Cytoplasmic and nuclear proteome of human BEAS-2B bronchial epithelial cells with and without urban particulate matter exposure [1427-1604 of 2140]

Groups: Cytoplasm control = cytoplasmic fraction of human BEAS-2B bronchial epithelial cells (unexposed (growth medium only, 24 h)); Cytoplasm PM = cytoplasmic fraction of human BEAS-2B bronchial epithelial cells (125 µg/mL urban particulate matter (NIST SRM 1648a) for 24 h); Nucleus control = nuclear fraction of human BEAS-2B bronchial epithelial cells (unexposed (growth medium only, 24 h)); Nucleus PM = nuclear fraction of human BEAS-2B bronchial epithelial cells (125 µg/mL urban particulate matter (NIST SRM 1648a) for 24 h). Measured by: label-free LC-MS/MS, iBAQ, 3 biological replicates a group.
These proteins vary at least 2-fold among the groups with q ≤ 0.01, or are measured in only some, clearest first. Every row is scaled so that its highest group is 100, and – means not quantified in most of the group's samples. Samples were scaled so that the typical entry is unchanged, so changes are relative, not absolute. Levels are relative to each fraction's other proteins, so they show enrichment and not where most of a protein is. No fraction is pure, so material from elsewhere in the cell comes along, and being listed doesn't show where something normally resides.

- NF1 Neurofibromin [Cytoplasm control = 23, Cytoplasm PM = 39, Nucleus control = 97, Nucleus PM = 100]
- GIPC1 PDZ domain-containing protein GIPC1 [Cytoplasm control = 39, Cytoplasm PM = 33, Nucleus control = 100, Nucleus PM = 81]
- DDX6 Probable ATP-dependent RNA helicase DDX6 [Cytoplasm control = 41, Cytoplasm PM = 40, Nucleus control = 100, Nucleus PM = 97]
- CTSZ Cathepsin Z [Cytoplasm control = 63, Cytoplasm PM = 100, Nucleus control = 28, Nucleus PM = 26]
- DTX3L E3 ubiquitin-protein ligase DTX3L [Cytoplasm control = 24, Cytoplasm PM = 23, Nucleus control = 100, Nucleus PM = 90]
- CNOT1 CCR4-NOT transcription complex subunit 1 [Cytoplasm control = 31, Cytoplasm PM = 43, Nucleus control = 100, Nucleus PM = 93]
- SOD1 Superoxide dismutase [Cu-Zn] [Cytoplasm control = 78, Cytoplasm PM = 100, Nucleus control = –, Nucleus PM = 19]
- TCAF1 TRPM8 channel-associated factor 1 [Cytoplasm control = 20, Cytoplasm PM = 24, Nucleus control = 26, Nucleus PM = 100]
- TUBA1C Tubulin alpha-1C chain [Cytoplasm control = 100, Cytoplasm PM = 98, Nucleus control = 62, Nucleus PM = 42]
- ATP6V1B2 V-type proton ATPase subunit B, brain isoform [Cytoplasm control = 94, Cytoplasm PM = 100, Nucleus control = 31, Nucleus PM = 35]
- CRYBG1 Beta/gamma crystallin domain-containing protein 1 [Cytoplasm control = 34, Cytoplasm PM = 28, Nucleus control = 100, Nucleus PM = 58]
- ABCF2 ATP-binding cassette sub-family F member 2 [Cytoplasm control = 35, Cytoplasm PM = 52, Nucleus control = 85, Nucleus PM = 100]
- COL12A1 Collagen alpha-1(XII) chain [Cytoplasm control = –, Cytoplasm PM = –, Nucleus control = 36, Nucleus PM = 100]
- M6PR Cation-dependent mannose-6-phosphate receptor [Cytoplasm control = 100, Cytoplasm PM = 100, Nucleus control = 38, Nucleus PM = 27]
- ZC3HC1 Zinc finger C3HC-type protein 1 [Cytoplasm control = –, Cytoplasm PM = 25, Nucleus control = 100, Nucleus PM = 31]
- HSPBP1 Hsp70-binding protein 1 [Cytoplasm control = 69, Cytoplasm PM = 100, Nucleus control = –, Nucleus PM = 26]
- MAPRE1 Microtubule-associated protein RP/EB family member 1 [Cytoplasm control = 42, Cytoplasm PM = 51, Nucleus control = 100, Nucleus PM = 92]
- KLC1 Kinesin light chain 1 [Cytoplasm control = 100, Cytoplasm PM = 84, Nucleus control = 33, Nucleus PM = 80]
- DNAJC5 DnaJ homolog subfamily C member 5 [Cytoplasm control = 100, Cytoplasm PM = 89, Nucleus control = 20, Nucleus PM = –]
- ARPC1B Actin-related protein 2/3 complex subunit 1B [Cytoplasm control = 34, Cytoplasm PM = 31, Nucleus control = 67, Nucleus PM = 100]
- ELP3 Elongator complex protein 3 [Cytoplasm control = 95, Cytoplasm PM = 100, Nucleus control = –, Nucleus PM = 23]
- MCM4 DNA replication licensing factor MCM4 [Cytoplasm control = 39, Cytoplasm PM = 40, Nucleus control = 100, Nucleus PM = 55]
- AIFM2 Ferroptosis suppressor protein 1 [Cytoplasm control = –, Cytoplasm PM = 24, Nucleus control = 46, Nucleus PM = 100]
- CCT8 T-complex protein 1 subunit theta [Cytoplasm control = 86, Cytoplasm PM = 100, Nucleus control = 44, Nucleus PM = 62]
- ALDH3A2 Aldehyde dehydrogenase family 3 member A2 [Cytoplasm control = 89, Cytoplasm PM = 100, Nucleus control = 22, Nucleus PM = 49]
- SNX8 Sorting nexin-8 [Cytoplasm control = 43, Cytoplasm PM = 33, Nucleus control = 88, Nucleus PM = 100]
- PSMD4 26S proteasome non-ATPase regulatory subunit 4 [Cytoplasm control = 100, Cytoplasm PM = 91, Nucleus control = 32, Nucleus PM = 28]
- RRAS2 Ras-related protein R-Ras2 [Cytoplasm control = 71, Cytoplasm PM = 100, Nucleus control = 25, Nucleus PM = 32]
- MTA3 Metastasis-associated protein MTA3 [Cytoplasm control = –, Cytoplasm PM = 24, Nucleus control = 89, Nucleus PM = 100]
- DNAJB6 DnaJ homolog subfamily B member 6 [Cytoplasm control = 100, Cytoplasm PM = 61, Nucleus control = 25, Nucleus PM = 64]
- RAB29 Ras-related protein Rab-7L1 [Cytoplasm control = 100, Cytoplasm PM = 97, Nucleus control = 37, Nucleus PM = –]
- DDX19A ATP-dependent RNA helicase DDX19A [Cytoplasm control = 36, Cytoplasm PM = 42, Nucleus control = 90, Nucleus PM = 100]
- H2BC13/H2BC14/H2BC15/… Histone H2B type 1-L [Cytoplasm control = 25, Cytoplasm PM = 33, Nucleus control = 72, Nucleus PM = 100]
- DIABLO Diablo IAP-binding mitochondrial protein [Cytoplasm control = 100, Cytoplasm PM = 44, Nucleus control = 20, Nucleus PM = 65]
- PYCR1 Pyrroline-5-carboxylate reductase 1, mitochondrial [Cytoplasm control = 20, Cytoplasm PM = 53, Nucleus control = 49, Nucleus PM = 100]
- ECT2 Protein ECT2 [Cytoplasm control = –, Cytoplasm PM = –, Nucleus control = 100, Nucleus PM = 41]
- MLKL Mixed lineage kinase domain-like protein [Cytoplasm control = 87, Cytoplasm PM = 100, Nucleus control = 45, Nucleus PM = 24]
- MRPL9 Large ribosomal subunit protein bL9m [Cytoplasm control = 100, Cytoplasm PM = 95, Nucleus control = –, Nucleus PM = 21]
- COMMD9 COMM domain-containing protein 9 [Cytoplasm control = 91, Cytoplasm PM = 100, Nucleus control = 25, Nucleus PM = 29]
- TUBB Tubulin beta chain [Cytoplasm control = 100, Cytoplasm PM = 91, Nucleus control = 55, Nucleus PM = 40]
- STT3A Dolichyl-diphosphooligosaccharide--protein glycosyltransferase subunit STT3A [Cytoplasm control = 100, Cytoplasm PM = 96, Nucleus control = 49, Nucleus PM = 33]
- DYNC1I2 Cytoplasmic dynein 1 intermediate chain 2 [Cytoplasm control = 31, Cytoplasm PM = 43, Nucleus control = 100, Nucleus PM = 95]
- MTPAP Poly(A) RNA polymerase, mitochondrial [Cytoplasm control = 23, Cytoplasm PM = 28, Nucleus control = 100, Nucleus PM = 85]
- TK1 Thymidine kinase, cytosolic [Cytoplasm control = 100, Cytoplasm PM = 62, Nucleus control = 28, Nucleus PM = 26]
- DERL1 Derlin-1 [Cytoplasm control = 82, Cytoplasm PM = 100, Nucleus control = 26, Nucleus PM = 26]
- ELOC Elongin-C [Cytoplasm control = 100, Cytoplasm PM = 99, Nucleus control = 36, Nucleus PM = 36]
- ARIH2 E3 ubiquitin-protein ligase ARIH2 [Cytoplasm control = 100, Cytoplasm PM = 100, Nucleus control = –, Nucleus PM = 23]
- EEF1D Elongation factor 1-delta [Cytoplasm control = 44, Cytoplasm PM = 45, Nucleus control = 86, Nucleus PM = 100]
- CPNE3 Copine-3 [Cytoplasm control = 100, Cytoplasm PM = 93, Nucleus control = 36, Nucleus PM = 47]
- LDLR Low-density lipoprotein receptor [Cytoplasm control = 100, Cytoplasm PM = 89, Nucleus control = 23, Nucleus PM = 45]
- CCT4 T-complex protein 1 subunit delta [Cytoplasm control = 83, Cytoplasm PM = 100, Nucleus control = 35, Nucleus PM = 36]
- MRPS27 Small ribosomal subunit protein mS27 [Cytoplasm control = 88, Cytoplasm PM = 100, Nucleus control = 41, Nucleus PM = 43]
- PSMA7 Proteasome subunit alpha type-7 [Cytoplasm control = 86, Cytoplasm PM = 100, Nucleus control = 38, Nucleus PM = 39]
- NDUFB6 NADH dehydrogenase [ubiquinone] 1 beta subcomplex subunit 6 [Cytoplasm control = 25, Cytoplasm PM = 100, Nucleus control = –, Nucleus PM = –]
- GFM1 Elongation factor G, mitochondrial [Cytoplasm control = 100, Cytoplasm PM = 83, Nucleus control = 29, Nucleus PM = 29]
- SND1 Staphylococcal nuclease domain-containing protein 1 [Cytoplasm control = 43, Cytoplasm PM = 45, Nucleus control = 89, Nucleus PM = 100]
- SLK STE20-like serine/threonine-protein kinase [Cytoplasm control = 100, Cytoplasm PM = 91, Nucleus control = 21, Nucleus PM = 46]
- VCL Vinculin [Cytoplasm control = 100, Cytoplasm PM = 96, Nucleus control = 47, Nucleus PM = 46]
- CAPRIN1 Caprin-1 [Cytoplasm control = 45, Cytoplasm PM = 43, Nucleus control = 100, Nucleus PM = 79]
- NDUFA4 Cytochrome c oxidase subunit NDUFA4 [Cytoplasm control = 93, Cytoplasm PM = 100, Nucleus control = 32, Nucleus PM = –]
- ATRIP ATR-interacting protein [Cytoplasm control = –, Cytoplasm PM = –, Nucleus control = 100, Nucleus PM = 23]
- UBAP2L Ubiquitin-associated protein 2-like [Cytoplasm control = 43, Cytoplasm PM = 42, Nucleus control = 100, Nucleus PM = 72]
- PEF1 Peflin [Cytoplasm control = 98, Cytoplasm PM = 100, Nucleus control = 29, Nucleus PM = 39]
- MKI67 Proliferation marker protein Ki-67 [Cytoplasm control = –, Cytoplasm PM = –, Nucleus control = 100, Nucleus PM = 57]
- RUVBL1 RuvB-like 1 [Cytoplasm control = 40, Cytoplasm PM = 51, Nucleus control = 100, Nucleus PM = 85]
- ANP32E Acidic leucine-rich nuclear phosphoprotein 32 family member E [Cytoplasm control = 100, Cytoplasm PM = 88, Nucleus control = 33, Nucleus PM = 47]
- EIF2AK2 Interferon-induced, double-stranded RNA-activated protein kinase [Cytoplasm control = 48, Cytoplasm PM = 45, Nucleus control = 86, Nucleus PM = 100]
- SURF1 Surfeit locus protein 1 [Cytoplasm control = 95, Cytoplasm PM = 100, Nucleus control = –, Nucleus PM = 28]
- PHF23 PHD finger protein 23 [Cytoplasm control = –, Cytoplasm PM = –, Nucleus control = 100, Nucleus PM = 22]
- PPP2R2A Serine/threonine-protein phosphatase 2A 55 kDa regulatory subunit B alpha isoform [Cytoplasm control = 93, Cytoplasm PM = 100, Nucleus control = 29, Nucleus PM = 44]
- TMEM205 Transmembrane protein 205 [Cytoplasm control = 100, Cytoplasm PM = 47, Nucleus control = 60, Nucleus PM = 22]
- KIF15 Kinesin-like protein KIF15 [Cytoplasm control = 54, Cytoplasm PM = 37, Nucleus control = 100, Nucleus PM = 31]
- NR2F1 COUP transcription factor 1 [Cytoplasm control = –, Cytoplasm PM = –, Nucleus control = 100, Nucleus PM = 35]
- CWF19L1 CWF19-like protein 1 [Cytoplasm control = 41, Cytoplasm PM = 28, Nucleus control = 100, Nucleus PM = 100]
- PLOD1 Procollagen-lysine,2-oxoglutarate 5-dioxygenase 1 [Cytoplasm control = 35, Cytoplasm PM = 31, Nucleus control = 93, Nucleus PM = 100]
- PROSER2 Proline and serine-rich protein 2 [Cytoplasm control = 36, Cytoplasm PM = 23, Nucleus control = 100, Nucleus PM = 80]
- DCTN4 Dynactin subunit 4 [Cytoplasm control = 44, Cytoplasm PM = 36, Nucleus control = 100, Nucleus PM = 89]
- SPC24 Kinetochore protein Spc24 [Cytoplasm control = 37, Cytoplasm PM = 33, Nucleus control = 100, Nucleus PM = 64]
- MYL6 Myosin light polypeptide 6 [Cytoplasm control = 51, Cytoplasm PM = 40, Nucleus control = 87, Nucleus PM = 100]
- SBDS Ribosome maturation protein SBDS [Cytoplasm control = 29, Cytoplasm PM = 29, Nucleus control = 82, Nucleus PM = 100]
- PPP5C Serine/threonine-protein phosphatase 5 [Cytoplasm control = 100, Cytoplasm PM = 91, Nucleus control = 32, Nucleus PM = 38]
- ACLY ATP-citrate synthase [Cytoplasm control = 100, Cytoplasm PM = 96, Nucleus control = 42, Nucleus PM = 94]
- GBA1 Lysosomal acid glucosylceramidase [Cytoplasm control = 100, Cytoplasm PM = 50, Nucleus control = –, Nucleus PM = 22]
- GSTM2 Glutathione S-transferase Mu 2 [Cytoplasm control = 26, Cytoplasm PM = 100, Nucleus control = –, Nucleus PM = –]
- SQOR Sulfide:quinone oxidoreductase, mitochondrial [Cytoplasm control = 85, Cytoplasm PM = 100, Nucleus control = 40, Nucleus PM = 43]
- UBA5 Ubiquitin-like modifier-activating enzyme 5 [Cytoplasm control = 88, Cytoplasm PM = 100, Nucleus control = 26, Nucleus PM = –]
- RAB21 Ras-related protein Rab-21 [Cytoplasm control = 95, Cytoplasm PM = 100, Nucleus control = 28, Nucleus PM = 40]
- GOLT1B Vesicle transport protein GOT1B [Cytoplasm control = 80, Cytoplasm PM = 100, Nucleus control = 32, Nucleus PM = 29]
- PKMYT1 Membrane-associated tyrosine- and threonine-specific cdc2-inhibitory kinase [Cytoplasm control = 100, Cytoplasm PM = –, Nucleus control = 34, Nucleus PM = 25]
- ASF1A Histone chaperone ASF1A [Cytoplasm control = 39, Cytoplasm PM = 31, Nucleus control = 100, Nucleus PM = 75]
- DHX30 ATP-dependent RNA helicase DHX30 [Cytoplasm control = 34, Cytoplasm PM = 52, Nucleus control = 67, Nucleus PM = 100]
- ZRANB2 Zinc finger Ran-binding domain-containing protein 2 [Cytoplasm control = 30, Cytoplasm PM = 30, Nucleus control = 100, Nucleus PM = 69]
- SRSF3 Serine/arginine-rich splicing factor 3 [Cytoplasm control = 33, Cytoplasm PM = 48, Nucleus control = 100, Nucleus PM = 97]
- PPP1CB Serine/threonine-protein phosphatase PP1-beta catalytic subunit [Cytoplasm control = 32, Cytoplasm PM = –, Nucleus control = 70, Nucleus PM = 100]
- ATAD3A ATPase family AAA domain-containing protein 3A [Cytoplasm control = 42, Cytoplasm PM = 32, Nucleus control = 100, Nucleus PM = 90]
- RO60 RNA-binding protein RO60 [Cytoplasm control = 100, Cytoplasm PM = 77, Nucleus control = 27, Nucleus PM = 31]
- BICD2 Protein bicaudal D homolog 2 [Cytoplasm control = 49, Cytoplasm PM = 28, Nucleus control = 70, Nucleus PM = 100]
- IER3IP1 Immediate early response 3-interacting protein 1 [Cytoplasm control = 84, Cytoplasm PM = 100, Nucleus control = 32, Nucleus PM = –]
- SAMHD1 Deoxynucleoside triphosphate triphosphohydrolase SAMHD1 [Cytoplasm control = 100, Cytoplasm PM = 75, Nucleus control = 37, Nucleus PM = 74]
- HDGFL2 Hepatoma-derived growth factor-related protein 2 [Cytoplasm control = 37, Cytoplasm PM = 34, Nucleus control = 100, Nucleus PM = 97]
- COMMD2 COMM domain-containing protein 2 [Cytoplasm control = 100, Cytoplasm PM = 64, Nucleus control = –, Nucleus PM = 26]
- PGRMC1 Membrane-associated progesterone receptor component 1 [Cytoplasm control = 71, Cytoplasm PM = 100, Nucleus control = 23, Nucleus PM = 38]
- HSPA4L Heat shock 70 kDa protein 4L [Cytoplasm control = 82, Cytoplasm PM = 100, Nucleus control = 27, Nucleus PM = 68]
- NSUN2 RNA cytosine C(5)-methyltransferase NSUN2 [Cytoplasm control = 76, Cytoplasm PM = 100, Nucleus control = 32, Nucleus PM = 36]
- POFUT1 GDP-fucose protein O-fucosyltransferase 1 [Cytoplasm control = 77, Cytoplasm PM = 100, Nucleus control = –, Nucleus PM = 23]
- YWHAZ 14-3-3 protein zeta/delta [Cytoplasm control = 90, Cytoplasm PM = 100, Nucleus control = 48, Nucleus PM = 44]
- TMEM43 Transmembrane protein 43 [Cytoplasm control = 63, Cytoplasm PM = 100, Nucleus control = 40, Nucleus PM = 30]
- MED21 Mediator of RNA polymerase II transcription subunit 21 [Cytoplasm control = –, Cytoplasm PM = –, Nucleus control = 100, Nucleus PM = 24]
- IGF2BP2 Insulin-like growth factor 2 mRNA-binding protein 2 [Cytoplasm control = 41, Cytoplasm PM = 66, Nucleus control = 100, Nucleus PM = 87]
- PSME3 Proteasome activator complex subunit 3 [Cytoplasm control = 70, Cytoplasm PM = 100, Nucleus control = 54, Nucleus PM = 38]
- PTGES2 Prostaglandin E synthase 2 [Cytoplasm control = 97, Cytoplasm PM = 100, Nucleus control = 25, Nucleus PM = 42]
- MRPL37 Large ribosomal subunit protein mL37 [Cytoplasm control = 97, Cytoplasm PM = 100, Nucleus control = –, Nucleus PM = 30]
- ERMP1 Endoplasmic reticulum metallopeptidase 1 [Cytoplasm control = 92, Cytoplasm PM = 97, Nucleus control = 100, Nucleus PM = 32]
- STK24 Serine/threonine-protein kinase 24 [Cytoplasm control = 46, Cytoplasm PM = 51, Nucleus control = 99, Nucleus PM = 100]
- PPCS Phosphopantothenate--cysteine ligase [Cytoplasm control = 34, Cytoplasm PM = 100, Nucleus control = –, Nucleus PM = –]
- QTRT1 Queuine tRNA-ribosyltransferase catalytic subunit 1 [Cytoplasm control = 74, Cytoplasm PM = 100, Nucleus control = 30, Nucleus PM = 38]
- LGMN Legumain [Cytoplasm control = 100, Cytoplasm PM = 84, Nucleus control = 55, Nucleus PM = 32]
- DPYSL2 Dihydropyrimidinase-related protein 2 [Cytoplasm control = 100, Cytoplasm PM = 73, Nucleus control = 51, Nucleus PM = 38]
- UQCRFS1/UQCRFS1P1 Cytochrome b-c1 complex subunit Rieske, mitochondrial [Cytoplasm control = 82, Cytoplasm PM = 100, Nucleus control = 55, Nucleus PM = 27]
- PPID Peptidyl-prolyl cis-trans isomerase D [Cytoplasm control = 58, Cytoplasm PM = 100, Nucleus control = 25, Nucleus PM = 72]
- TMED5 Transmembrane emp24 domain-containing protein 5 [Cytoplasm control = 100, Cytoplasm PM = 83, Nucleus control = 29, Nucleus PM = 28]
- AGTRAP Type-1 angiotensin II receptor-associated protein [Cytoplasm control = 100, Cytoplasm PM = 80, Nucleus control = –, Nucleus PM = 30]
- ARPC1A Actin-related protein 2/3 complex subunit 1A [Cytoplasm control = 36, Cytoplasm PM = 36, Nucleus control = 73, Nucleus PM = 100]
- CORO7 Coronin-7 [Cytoplasm control = 100, Cytoplasm PM = 89, Nucleus control = 33, Nucleus PM = 28]
- SAMM50 Sorting and assembly machinery component 50 homolog [Cytoplasm control = 100, Cytoplasm PM = 91, Nucleus control = 30, Nucleus PM = 34]
- SLC35B2 Adenosine 3'-phospho 5'-phosphosulfate transporter 1 [Cytoplasm control = 56, Cytoplasm PM = 100, Nucleus control = 31, Nucleus PM = 32]
- PDLIM5 PDZ and LIM domain protein 5 [Cytoplasm control = 38, Cytoplasm PM = 36, Nucleus control = 100, Nucleus PM = 87]
- MCM2 DNA replication licensing factor MCM2 [Cytoplasm control = 40, Cytoplasm PM = 38, Nucleus control = 100, Nucleus PM = 50]
- FDFT1 Squalene synthase [Cytoplasm control = 100, Cytoplasm PM = 60, Nucleus control = 80, Nucleus PM = 40]
- CAMK2G Calcium/calmodulin-dependent protein kinase type II subunit gamma [Cytoplasm control = 27, Cytoplasm PM = 33, Nucleus control = 97, Nucleus PM = 100]
- DCTN1 Dynactin subunit 1 [Cytoplasm control = 45, Cytoplasm PM = 46, Nucleus control = 90, Nucleus PM = 100]
- RPL27 Large ribosomal subunit protein eL27 [Cytoplasm control = 100, Cytoplasm PM = 91, Nucleus control = 33, Nucleus PM = 52]
- SEC31A Protein transport protein Sec31A [Cytoplasm control = 38, Cytoplasm PM = 36, Nucleus control = 91, Nucleus PM = 100]
- MCM6 DNA replication licensing factor MCM6 [Cytoplasm control = 41, Cytoplasm PM = 40, Nucleus control = 100, Nucleus PM = 53]
- ERLIN2 Erlin-2 [Cytoplasm control = 90, Cytoplasm PM = 100, Nucleus control = 43, Nucleus PM = 37]
- EEF1G Elongation factor 1-gamma [Cytoplasm control = 44, Cytoplasm PM = 40, Nucleus control = 82, Nucleus PM = 100]
- RPL34 Large ribosomal subunit protein eL34 [Cytoplasm control = 100, Cytoplasm PM = 87, Nucleus control = –, Nucleus PM = 44]
- QTRT2 Queuine tRNA-ribosyltransferase accessory subunit 2 [Cytoplasm control = 31, Cytoplasm PM = 100, Nucleus control = –, Nucleus PM = –]
- MESD LRP chaperone MESD [Cytoplasm control = 51, Cytoplasm PM = 31, Nucleus control = 100, Nucleus PM = 91]
- COX4I1 Cytochrome c oxidase subunit 4 isoform 1, mitochondrial [Cytoplasm control = 79, Cytoplasm PM = 100, Nucleus control = 47, Nucleus PM = 38]
- MAP1B Microtubule-associated protein 1B [Cytoplasm control = 44, Cytoplasm PM = 42, Nucleus control = 65, Nucleus PM = 100]
- TCEA1 Transcription elongation factor A protein 1 [Cytoplasm control = 29, Cytoplasm PM = 41, Nucleus control = 82, Nucleus PM = 100]
- NARS1 Asparagine--tRNA ligase, cytoplasmic [Cytoplasm control = 51, Cytoplasm PM = 66, Nucleus control = 39, Nucleus PM = 100]
- TBC1D20 TBC1 domain family member 20 [Cytoplasm control = 93, Cytoplasm PM = 100, Nucleus control = 51, Nucleus PM = 35]
- CCT3 T-complex protein 1 subunit gamma [Cytoplasm control = 100, Cytoplasm PM = 100, Nucleus control = 48, Nucleus PM = 64]
- NAP1L1 Nucleosome assembly protein 1-like 1 [Cytoplasm control = 100, Cytoplasm PM = 80, Nucleus control = 48, Nucleus PM = 39]
- BABAM2 BRISC and BRCA1-A complex member 2 [Cytoplasm control = 35, Cytoplasm PM = 32, Nucleus control = 100, Nucleus PM = 65]
- ECHDC1 Ethylmalonyl-CoA decarboxylase [Cytoplasm control = 100, Cytoplasm PM = 73, Nucleus control = 37, Nucleus PM = 90]
- MTHFD1 C-1-tetrahydrofolate synthase, cytoplasmic [Cytoplasm control = 46, Cytoplasm PM = 51, Nucleus control = 69, Nucleus PM = 100]
- PIAS1 E3 SUMO-protein ligase PIAS1 [Cytoplasm control = –, Cytoplasm PM = –, Nucleus control = 100, Nucleus PM = 44]
- HBS1L HBS1-like protein [Cytoplasm control = 38, Cytoplasm PM = 38, Nucleus control = 100, Nucleus PM = 88]
- RAP1B/RAP1BL Ras-related protein Rap-1b [Cytoplasm control = 100, Cytoplasm PM = 92, Nucleus control = 55, Nucleus PM = 43]
- GTPBP1 GTP-binding protein 1 [Cytoplasm control = 80, Cytoplasm PM = 74, Nucleus control = 32, Nucleus PM = 100]
- SEH1L Nucleoporin SEH1 [Cytoplasm control = 33, Cytoplasm PM = 35, Nucleus control = 100, Nucleus PM = 94]
- TRMT61A tRNA (adenine(58)-N(1))-methyltransferase catalytic subunit TRMT61A [Cytoplasm control = 53, Cytoplasm PM = 100, Nucleus control = 43, Nucleus PM = 34]
- EIF4E Eukaryotic translation initiation factor 4E [Cytoplasm control = 100, Cytoplasm PM = 99, Nucleus control = 43, Nucleus PM = 48]
- MAP4 Microtubule-associated protein 4 [Cytoplasm control = 43, Cytoplasm PM = 47, Nucleus control = 100, Nucleus PM = 70]
- PRPSAP2 Phosphoribosyl pyrophosphate synthase-associated protein 2 [Cytoplasm control = 96, Cytoplasm PM = 100, Nucleus control = –, Nucleus PM = 29]
- RBM8A RNA-binding protein 8A [Cytoplasm control = 41, Cytoplasm PM = 43, Nucleus control = 49, Nucleus PM = 100]
- ERP44 Endoplasmic reticulum resident protein 44 [Cytoplasm control = 88, Cytoplasm PM = 100, Nucleus control = 34, Nucleus PM = 29]
- EIF2B5 Translation initiation factor eIF2B subunit epsilon [Cytoplasm control = 87, Cytoplasm PM = 100, Nucleus control = 43, Nucleus PM = 33]
- ANKHD1 Ankyrin repeat and KH domain-containing protein 1 [Cytoplasm control = 91, Cytoplasm PM = 100, Nucleus control = 34, Nucleus PM = 52]
- PPIB Peptidyl-prolyl cis-trans isomerase B [Cytoplasm control = 40, Cytoplasm PM = 46, Nucleus control = 84, Nucleus PM = 100]
- HAUS6 HAUS augmin-like complex subunit 6 [Cytoplasm control = 30, Cytoplasm PM = 29, Nucleus control = 32, Nucleus PM = 100]
- MGAT1 Alpha-1,3-mannosyl-glycoprotein 2-beta-N-acetylglucosaminyltransferase [Cytoplasm control = 34, Cytoplasm PM = 52, Nucleus control = 100, Nucleus PM = 87]
- STAM2 Signal transducing adapter molecule 2 [Cytoplasm control = 92, Cytoplasm PM = 100, Nucleus control = –, Nucleus PM = 19]
- PLOD2 Procollagen-lysine,2-oxoglutarate 5-dioxygenase 2 [Cytoplasm control = 100, Cytoplasm PM = 86, Nucleus control = 45, Nucleus PM = 50]
- SMG8 Nonsense-mediated mRNA decay factor SMG8 [Cytoplasm control = 30, Cytoplasm PM = 56, Nucleus control = 89, Nucleus PM = 100]
- IPO7 Importin-7 [Cytoplasm control = 89, Cytoplasm PM = 100, Nucleus control = 55, Nucleus PM = 45]
- PHB1 Prohibitin 1 [Cytoplasm control = 79, Cytoplasm PM = 100, Nucleus control = 39, Nucleus PM = 46]
- PCBP2 Poly(rC)-binding protein 2 [Cytoplasm control = 45, Cytoplasm PM = 56, Nucleus control = 92, Nucleus PM = 100]
- AGPS Alkyldihydroxyacetonephosphate synthase, peroxisomal [Cytoplasm control = 51, Cytoplasm PM = 48, Nucleus control = 100, Nucleus PM = 88]
- RAB10 Ras-related protein Rab-10 [Cytoplasm control = 100, Cytoplasm PM = 96, Nucleus control = 45, Nucleus PM = 47]
- RPS6 Small ribosomal subunit protein eS6 [Cytoplasm control = 98, Cytoplasm PM = 100, Nucleus control = 45, Nucleus PM = 35]
- LIG1 DNA ligase 1 [Cytoplasm control = 30, Cytoplasm PM = 31, Nucleus control = 100, Nucleus PM = 62]
- XPA DNA repair protein complementing XP-A cells [Cytoplasm control = –, Cytoplasm PM = –, Nucleus control = 100, Nucleus PM = 24]
- PTPN11 Tyrosine-protein phosphatase non-receptor type 11 [Cytoplasm control = 98, Cytoplasm PM = 100, Nucleus control = 37, Nucleus PM = 65]
- DHX40 Probable ATP-dependent RNA helicase DHX40 [Cytoplasm control = –, Cytoplasm PM = –, Nucleus control = 100, Nucleus PM = 42]